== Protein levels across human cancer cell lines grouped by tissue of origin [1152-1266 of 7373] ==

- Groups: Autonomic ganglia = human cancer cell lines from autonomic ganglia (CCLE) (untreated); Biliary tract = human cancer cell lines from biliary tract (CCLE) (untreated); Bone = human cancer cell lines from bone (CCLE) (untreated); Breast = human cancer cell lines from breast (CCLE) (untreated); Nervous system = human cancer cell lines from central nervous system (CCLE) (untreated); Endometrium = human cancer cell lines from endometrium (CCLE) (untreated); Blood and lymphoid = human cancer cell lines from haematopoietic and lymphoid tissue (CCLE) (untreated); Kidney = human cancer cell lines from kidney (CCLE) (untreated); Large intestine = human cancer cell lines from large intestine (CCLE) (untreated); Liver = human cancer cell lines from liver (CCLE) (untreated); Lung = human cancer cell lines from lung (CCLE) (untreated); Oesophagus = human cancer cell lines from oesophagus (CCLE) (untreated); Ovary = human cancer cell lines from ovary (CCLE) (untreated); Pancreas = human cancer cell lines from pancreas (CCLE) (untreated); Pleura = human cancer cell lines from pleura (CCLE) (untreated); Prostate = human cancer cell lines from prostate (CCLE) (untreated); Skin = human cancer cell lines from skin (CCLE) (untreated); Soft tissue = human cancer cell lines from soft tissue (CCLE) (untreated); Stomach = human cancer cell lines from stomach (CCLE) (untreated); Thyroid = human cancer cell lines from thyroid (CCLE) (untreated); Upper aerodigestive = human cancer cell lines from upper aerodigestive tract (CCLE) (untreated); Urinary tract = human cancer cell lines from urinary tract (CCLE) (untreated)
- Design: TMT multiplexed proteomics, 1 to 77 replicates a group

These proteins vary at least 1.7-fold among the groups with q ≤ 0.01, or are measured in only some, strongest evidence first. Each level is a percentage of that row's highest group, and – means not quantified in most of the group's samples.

Gene	Accession	Protein name	Autonomic ganglia	Biliary tract	Bone	Breast	Nervous system	Endometrium	Blood and lymphoid	Kidney	Large intestine	Liver	Lung	Oesophagus	Ovary	Pancreas	Pleura	Prostate	Skin	Soft tissue	Stomach	Thyroid	Upper aerodigestive	Urinary tract
VAMP3	Q15836	Vesicle-associated membrane protein 3	35	39	66	50	99	66	26	81	52	53	51	57	70	73	95	33	67	51	54	100	76	60
FBN1	P35555	Fibrillin-1	15	9	15	9	100	16	8	12	7	11	11	7	14	12	51	8	10	37	7	89	10	21
MSI1	O43347	RNA-binding protein Musashi homolog 1	100	10	47	19	19	53	14	10	26	26	20	19	19	14	9	27	25	21	17	5	13	13
ZNF512B	Q96KM6	Zinc finger protein 512B	67	43	92	94	72	78	61	57	23	86	87	80	82	84	90	79	66	67	47	100	92	72
IL13RA1	P78552	Interleukin-13 receptor subunit alpha-1	–	70	–	68	83	44	17	39	72	–	56	79	49	65	100	48	33	61	53	84	55	–
WIPI1	Q5MNZ9	WD repeat domain phosphoinositide-interacting protein 1	14	11	7	18	29	10	15	15	16	16	13	9	13	12	56	7	41	15	17	100	11	9
OAT	P04181	Ornithine aminotransferase, mitochondrial	41	25	35	42	48	68	20	33	34	41	40	50	44	39	56	23	41	61	31	52	100	13
SYNE1	E7ENN3		17	–	35	–	100	7	4	–	–	–	–	–	–	–	19	–	–	–	–	83	–	–
FAM117A	Q9C073	Protein FAM117A	30	17	22	–	26	30	100	–	–	–	–	23	32	23	34	56	–	31	14	30	–	–
PARK7	Q99497	Parkinson disease protein 7	37	36	35	46	41	41	100	45	53	37	50	36	43	43	40	58	61	53	53	35	29	36
KTN1	Q86UP2	Kinectin	57	32	61	49	59	61	30	40	36	53	52	66	59	59	45	46	37	58	47	50	100	43
NECAP2	Q9NVZ3	Adaptin ear-binding coat-associated protein 2	72	33	53	47	48	34	100	61	45	39	45	38	40	41	44	35	47	39	45	54	31	53
TIFA	Q96CG3	TRAF-interacting protein with FHA domain-containing protein A	46	16	26	31	24	36	100	29	27	26	29	19	24	27	19	35	31	20	29	23	20	31
RAB3B	P20337	Ras-related protein Rab-3B	–	–	40	9	34	12	6	20	8	40	24	14	20	16	19	100	6	17	14	88	13	29
GATA3	P23771	Trans-acting T-cell-specific transcription factor GATA-3	–	–	–	44	–	–	–	–	–	–	–	–	–	–	–	7	–	–	–	–	–	100
CERS1	P27544	Ceramide synthase 1	–	–	47	39	33	100	17	40	22	36	36	25	49	25	45	75	70	90	18	20	16	28
SNAPIN	O95295	SNARE-associated protein Snapin	44	58	51	55	49	52	100	53	61	53	53	44	49	39	30	60	51	39	52	18	37	52
MPZL1	O95297	Myelin protein zero-like protein 1	42	100	39	51	67	53	25	65	40	54	42	45	40	47	49	58	32	47	47	35	76	42
THBS1	P07996	Thrombospondin-1	18	67	26	40	100	16	12	87	19	37	17	43	17	21	19	26	13	14	12	52	58	24
ITGA5	P08648	Integrin alpha-5	100	16	67	17	80	21	20	29	10	28	20	19	22	17	64	20	22	41	22	75	45	29
CRABP2	P29373	Cellular retinoic acid-binding protein 2	100	85	28	77	14	36	9	9	13	13	13	14	18	40	25	13	10	9	16	11	31	10
GNAI1	P63096	Guanine nucleotide-binding protein G(i) subunit alpha-1	33	100	77	30	64	52	17	67	27	55	46	57	59	44	57	31	31	20	16	42	86	48
EXT2	Q93063	Exostosin-2	41	52	58	47	92	51	28	53	39	49	49	50	50	49	70	37	52	73	38	100	62	62
MED26	O95402	Mediator of RNA polymerase II transcription subunit 26	74	37	80	59	40	61	100	44	56	53	53	65	59	49	39	83	53	51	61	24	75	51
PSME1	Q06323	Proteasome activator complex subunit 1	55	43	24	76	37	35	100	67	79	51	52	38	47	64	58	40	46	54	60	59	49	59
CFAP298	P57076	Cilia- and flagella-associated protein 298	71	23	41	43	31	38	100	42	51	40	50	37	45	35	44	47	46	48	37	31	26	34
TGFB3	P10600	Transforming growth factor beta-3 proprotein	–	–	100	–	–	–	–	7	–	–	–	–	–	–	4	–	–	–	–	–	–	–
SAMSN1	Q9NSI8	SAM domain-containing protein SAMSN-1	–	21	12	14	13	11	100	17	13	14	14	12	11	13	8	17	13	11	15	14	19	14
STOM	P27105	Stomatin	19	100	38	46	39	21	33	62	10	39	30	29	40	26	99	26	61	26	22	74	87	17
STEAP3	Q658P3	Metalloreductase STEAP3	11	100	12	24	48	21	10	35	21	22	23	19	11	30	31	13	15	30	27	32	26	20
RPA3	P35244	Replication protein A 14 kDa subunit	46	55	53	51	45	53	100	38	52	40	51	43	51	36	29	64	48	49	44	35	32	50
ROBO1	Q9Y6N7	Roundabout homolog 1	69	13	82	33	69	48	16	20	15	65	44	34	35	23	41	33	46	100	34	31	21	31
EPB41	P11171	Protein 4.1	43	46	100	28	30	34	60	27	39	44	31	37	28	28	23	48	28	20	44	16	24	23
RBPMS	Q93062	RNA-binding protein with multiple splicing	67	47	30	32	47	52	12	100	27	59	20	25	29	22	24	31	33	41	26	78	28	47
LIMA1	Q9UHB6	LIM domain and actin-binding protein 1	25	15	45	37	45	40	16	31	52	29	33	66	30	49	75	46	36	25	54	37	75	100
PC	P11498	Pyruvate carboxylase, mitochondrial	50	17	63	48	47	34	22	27	28	100	42	44	48	33	34	63	37	55	29	69	67	38
PDAP1	Q13442	28 kDa heat- and acid-stable phosphoprotein	61	24	34	45	46	37	100	65	60	38	47	45	37	44	30	51	50	38	47	37	30	40
CNP	P09543	2',3'-cyclic-nucleotide 3'-phosphodiesterase	54	57	45	38	75	50	32	40	42	55	43	41	40	52	39	39	100	68	39	56	36	38
KCNMA1	Q12791	Calcium-activated potassium channel subunit alpha-1	–	15	5	–	31	6	5	76	–	–	–	5	–	4	73	17	6	25	–	100	–	–
LXN	Q9BS40	Latexin	–	–	2	8	5	6	7	30	10	3	5	2	6	10	100	21	12	1	3	92	4	3
IKBKG	Q9Y6K9	NF-kappa-B essential modulator	51	29	51	53	54	34	100	56	45	39	51	40	42	38	49	43	57	31	50	46	37	55
FAM210B	Q96KR6	Protein FAM210B, mitochondrial	–	–	35	44	–	–	–	18	41	40	35	35	25	44	–	59	100	38	54	80	45	36
AR	P10275	Androgen receptor	2	–	–	–	–	–	–	–	–	–	–	–	–	–	12	100	–	–	–	<1	–	–
TRAM1	Q15629	Translocating chain-associated membrane protein 1	10	100	11	14	15	10	9	33	12	14	12	13	16	15	26	9	12	11	14	22	27	15
ENO1	P06733	Alpha-enolase	32	28	47	49	53	33	100	73	41	41	55	39	49	38	45	68	58	46	61	63	39	41
ALDH1A1	P00352	Aldehyde dehydrogenase 1A1	7	21	9	5	6	7	8	100	14	45	8	8	6	8	6	11	7	5	8	16	7	4
TMUB2	Q71RG4	Transmembrane and ubiquitin-like domain-containing protein 2	74	100	38	45	89	51	21	68	31	47	43	56	51	54	35	50	47	43	35	56	64	48
ACTN4	O43707	Alpha-actinin-4	21	78	32	53	73	54	25	87	54	54	47	51	86	84	48	40	46	54	52	100	49	52
GNAQ	P50148	Guanine nucleotide-binding protein G(q) subunit alpha	30	54	42	21	30	22	13	32	23	25	22	22	32	26	25	27	21	29	31	100	34	19
ABLIM2	Q6H8Q1	Actin-binding LIM protein 2	13	79	27	44	20	52	12	55	100	90	34	46	31	35	13	32	11	14	54	10	48	19
OASL	Q15646	2'-5'-oligoadenylate synthase-like protein	9	6	9	15	15	6	10	12	11	5	11	14	10	35	77	8	10	10	15	11	100	43
ZPR1	O75312	Zinc finger protein ZPR1	31	19	36	46	33	35	100	45	50	40	42	35	38	34	51	37	45	39	58	46	28	44
TFB2M	Q9H5Q4	Dimethyladenosine transferase 2, mitochondrial	78	100	30	37	42	42	22	37	34	51	39	44	48	38	49	56	52	45	33	35	39	31
SPAG7	O75391	Sperm-associated antigen 7	23	28	26	28	20	26	100	32	37	32	29	33	22	29	28	27	29	36	38	26	22	24
TNIP1	Q15025	TNFAIP3-interacting protein 1	38	23	29	50	33	31	93	63	56	35	37	35	33	61	100	36	41	27	49	48	57	46
UPRT	Q96BW1	Uracil phosphoribosyltransferase homolog	67	20	63	69	67	50	100	58	63	44	55	37	59	46	43	74	69	45	63	88	21	58
LIN37	Q96GY3	Protein lin-37 homolog	72	42	71	68	40	62	100	45	58	50	57	62	55	59	26	51	50	49	58	37	55	51
YY1	P25490	Transcriptional repressor protein YY1	53	51	60	51	30	53	100	38	56	50	52	58	52	53	32	56	48	45	54	31	60	64
TTC1	Q99614	Tetratricopeptide repeat protein 1	45	24	53	51	36	32	100	61	45	37	47	45	54	38	53	37	51	35	47	45	35	49
RUNX1	Q01196	Runt-related transcription factor 1	18	33	14	43	37	25	100	48	36	27	35	46	25	42	39	14	33	35	37	33	49	55
SOX15	O60248	Transcription factor SOX-15	–	–	–	–	–	–	–	–	–	–	6	–	–	–	–	7	–	–	4	–	100	7
CD59	P13987	CD59 glycoprotein	28	37	34	43	82	31	16	47	30	40	35	39	46	73	60	52	52	35	52	96	100	66
AIF1L	Q9BQI0	Allograft inflammatory factor 1-like	10	100	12	52	10	77	11	15	26	21	21	43	55	26	13	39	21	21	23	9	19	16
THSD4	Q6ZMP0	Thrombospondin type-1 domain-containing protein 4	17	6	4	9	15	9	4	7	9	8	9	8	11	12	100	7	6	6	5	69	19	9
CASP10	Q92851	Caspase-10	12	16	17	13	10	14	43	41	33	35	18	20	18	23	37	14	18	8	100	20	25	11
NFYA	P23511	Nuclear transcription factor Y subunit alpha	33	26	46	30	22	30	100	–	39	27	–	29	38	28	21	42	30	27	–	20	–	42
GBE1	Q04446	1,4-alpha-glucan-branching enzyme	17	22	11	24	42	19	34	70	25	30	28	17	32	25	93	22	39	25	24	100	17	27
HEBP2	Q9Y5Z4	Heme-binding protein 2	16	16	16	40	23	25	55	33	49	28	28	21	22	22	24	100	23	25	34	31	19	31
TXNRD1	Q16881	Thioredoxin reductase 1, cytoplasmic	32	28	27	20	29	23	23	65	22	28	50	29	29	32	100	35	27	30	21	40	17	32
NUBP2	Q9Y5Y2	Cytosolic Fe-S cluster assembly factor NUBP2	64	29	45	45	35	41	100	52	45	35	41	35	34	34	39	47	50	44	49	42	33	39
DHRS3	O75911	Short-chain dehydrogenase/reductase 3	9	33	17	25	13	11	8	31	22	23	15	27	17	34	38	14	10	12	19	100	33	24
HSD17B8	Q92506	(3R)-3-hydroxyacyl-CoA dehydrogenase	40	22	41	30	10	39	36	19	39	25	31	38	23	30	7	100	19	11	29	7	32	7
GALNT12	Q8IXK2	Polypeptide N-acetylgalactosaminyltransferase 12	–	7	10	10	10	13	7	11	23	7	13	19	13	17	38	15	11	8	19	100	13	15
L3HYPDH	Q96EM0	Trans-3-hydroxy-L-proline dehydratase	42	61	34	17	61	15	24	60	12	40	25	25	27	27	68	18	41	72	16	100	28	31
PFKP	Q01813	ATP-dependent 6-phosphofructokinase, platelet type	25	23	20	30	31	18	32	100	23	9	30	23	24	29	35	20	30	20	40	54	23	38
CLPTM1	O96005	Putative lipid scramblase CLPTM1	68	87	82	87	100	72	30	72	47	73	65	65	73	74	59	65	72	69	51	94	93	79
ATP2A2	P16615	Sarcoplasmic/endoplasmic reticulum calcium ATPase 2	31	100	49	42	48	50	24	41	40	47	45	49	42	45	50	41	45	46	43	55	67	51
MAP7D3	Q8IWC1	MAP7 domain-containing protein 3	54	9	53	58	55	51	100	76	55	43	61	60	66	55	53	56	62	53	53	61	51	65
COL12A1	Q99715	Collagen alpha-1(XII) chain	14	12	36	55	48	41	13	34	14	23	20	23	46	19	34	16	19	26	19	100	43	60
RNF126	Q9BV68	E3 ubiquitin-protein ligase RNF126	32	20	33	33	23	36	100	32	39	31	35	43	26	30	27	42	36	30	36	21	31	36
SMARCA2	P51531	SWI/SNF-related matrix-associated actin-dependent regulator of chromatin subfamily A member 2	15	35	44	46	59	33	89	44	51	30	48	39	32	40	49	54	44	23	50	100	57	57
AXL	P30530	Tyrosine-protein kinase receptor UFO	19	31	18	17	73	23	10	88	13	25	28	41	31	45	100	13	17	16	13	69	47	41
CYTH1	Q15438	Cytohesin-1	38	51	37	42	22	29	100	26	36	35	39	36	41	32	57	35	51	29	38	–	34	35
SH3BGRL2	Q9UJC5	SH3 domain-binding glutamic acid-rich-like protein 2	48	16	31	17	12	50	8	20	100	73	25	32	33	45	23	59	10	21	60	19	31	32
RCN1	Q15293	Reticulocalbin-1	82	32	57	43	81	93	19	89	55	49	54	62	66	62	80	43	50	57	59	91	56	100
ADGRG1	Q9Y653	Adhesion G-protein coupled receptor G1	19	41	17	66	89	58	15	35	67	20	37	68	49	60	19	23	90	30	40	53	100	40
SMAP	O00193	Small acidic protein	39	16	40	39	21	48	100	45	52	39	41	35	38	40	47	52	49	40	49	18	32	33
MICA	Q29983	MHC class I polypeptide-related sequence A	–	14	46	30	96	51	10	26	24	14	32	32	26	27	22	24	40	48	35	16	100	47
B3GNT3	Q9Y2A9	N-acetyllactosaminide beta-1,3-N-acetylglucosaminyltransferase 3	14	15	13	21	12	46	14	19	84	22	21	53	19	100	7	18	16	22	68	41	85	38
CIAPIN1	Q6FI81	Anamorsin	64	24	35	42	32	43	100	44	47	32	45	34	34	33	42	45	53	46	44	23	36	41
GPSM3	Q9Y4H4	G-protein-signaling modulator 3	12	7	–	–	7	5	100	–	–	–	–	–	–	–	8	–	–	–	–	6	–	–
CKAP2	Q8WWK9	Cytoskeleton-associated protein 2	56	23	76	63	36	51	100	42	60	44	51	63	50	51	21	47	51	49	44	31	44	68
MSLN	Q13421	Mesothelin	–	14	13	16	11	12	13	13	25	15	12	19	100	59	72	18	12	10	78	17	19	14
SH3BGRL3	Q9H299	SH3 domain-binding glutamic acid-rich-like protein 3	73	19	19	30	42	26	100	45	41	20	31	24	25	29	48	23	51	29	47	61	27	39
IFI30	P13284	Gamma-interferon-inducible lysosomal thiol reductase	15	30	12	76	37	100	55	17	49	36	46	53	36	39	21	21	29	27	52	14	39	26
ASB9	Q96DX5	Ankyrin repeat and SOCS box protein 9	32	–	4	7	12	15	6	14	18	18	13	9	13	13	7	100	49	6	16	6	11	8
SAP30	O75446	Histone deacetylase complex subunit SAP30	68	41	81	49	46	53	100	46	51	52	58	61	44	50	21	59	46	54	51	48	50	50
EPS8	Q12929	Epidermal growth factor receptor kinase substrate 8	33	93	40	62	60	60	21	82	91	57	51	84	47	100	68	42	89	51	60	60	57	68
CROT	Q9UKG9	Peroxisomal carnitine O-octanoyltransferase	26	65	27	46	93	43	22	59	38	43	40	49	32	42	45	68	43	44	37	60	100	54
PIP4K2A	P48426	Phosphatidylinositol 5-phosphate 4-kinase type-2 alpha	75	34	25	31	45	33	75	100	34	38	35	21	35	30	46	17	49	31	35	51	24	29
BCL2L11	O43521	Bcl-2-like protein 11	19	42	28	46	20	32	100	–	35	36	31	31	39	31	9	34	–	21	34	13	34	25
ARG2	P78540	Arginase-2, mitochondrial	8	5	38	5	6	23	6	3	8	12	9	10	10	7	5	100	6	7	5	12	19	10
NEDD8-MDP1	E9PL57	Magnesium-dependent phosphatase 1	89	39	34	52	32	38	100	36	47	44	50	34	37	39	54	47	49	44	48	47	37	47
TES	Q9UGI8	Testin	51	62	43	62	12	91	86	100	91	56	55	54	56	57	18	92	50	9	86	84	62	67
LSM4	Q9Y4Z0	U6 snRNA-associated Sm-like protein LSm4	69	42	61	54	43	50	100	51	59	55	58	52	62	59	40	57	51	52	59	40	53	58
CASC3	O15234	Protein CASC3	40	25	49	49	35	44	100	45	57	45	48	48	41	48	44	45	41	37	56	29	36	47
PARD6G	Q9BYG4	Partitioning defective 6 homolog gamma	55	98	74	60	39	95	28	100	57	66	42	40	80	56	31	54	39	90	66	30	53	42
SLC1A4	P43007	Neutral amino acid transporter A	14	32	80	24	37	24	42	16	27	37	32	26	28	17	22	15	100	19	33	33	33	27
FIP1L1	Q6UN15	Pre-mRNA 3'-end-processing factor FIP1	51	36	70	48	33	59	100	40	50	48	53	58	52	52	31	63	50	47	48	18	59	53
GGCX	P38435	Vitamin K-dependent gamma-carboxylase	61	76	73	63	83	60	31	70	38	100	52	59	78	73	49	50	65	91	46	57	70	64
PECAM1	P16284	Platelet endothelial cell adhesion molecule	–	16	13	–	13	14	100	–	–	–	–	–	13	–	12	–	–	14	19	–	18	–
MELTF	P08582	Melanotransferrin	12	100	12	13	11	25	12	25	15	14	18	27	11	34	30	10	45	29	15	98	37	9
GBP6	Q6ZN66	Guanylate-binding protein 6	–	–	–	–	–	–	–	–	–	–	–	47	–	7	–	–	–	–	6	–	100	–
FOLH1	Q04609	Glutamate carboxypeptidase 2	–	–	–	–	–	–	–	–	–	–	–	–	–	–	–	100	–	–	–	1	–	–
PSMC3IP	Q9P2W1	Homologous-pairing protein 2 homolog	100	21	31	35	24	42	90	25	35	40	40	45	31	30	17	30	36	36	23	22	29	35